== Gangliosides in human HEK293 cells with GBA1 knockout or E326K and L444P variants ==

HEK293 cells were compared as wild type, as GBA1 knockouts, or as lines carrying one of two GBA1 variants: E326K, which raises Parkinson's risk, or L444P, a severe Gaucher disease mutation. Glucocerebrosidase removes glucose from glucosylceramide, the precursor from which the gangliosides GM3, GM2 and GM1 are built. Whole-cell extracts were analysed with a targeted negative-ion LC-MS/MS method for gangliosides.

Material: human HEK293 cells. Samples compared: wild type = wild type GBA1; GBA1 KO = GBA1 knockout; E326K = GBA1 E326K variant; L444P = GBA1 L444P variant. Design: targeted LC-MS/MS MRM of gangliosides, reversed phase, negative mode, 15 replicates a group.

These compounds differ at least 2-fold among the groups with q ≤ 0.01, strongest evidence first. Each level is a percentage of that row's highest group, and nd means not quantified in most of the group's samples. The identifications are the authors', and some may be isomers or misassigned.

Molecule,wild type,GBA1 KO,E326K,L444P
GM1 d34:1,84,100,76,36
GM3 d38:1,77,100,43,58
GM3 d36:1,100,95,71,47
GM3 d40:1,82,100,50,66
GM2 d38:1,41,100,59,53
GM2 d40:1,47,100,92,77

Most GM2 and GM3 species peaked in knockout cells, consistent with extra glucosylceramide being routed into ganglioside synthesis. GM1 d34:1 and GM3 d36:1 were lowest in L444P cells.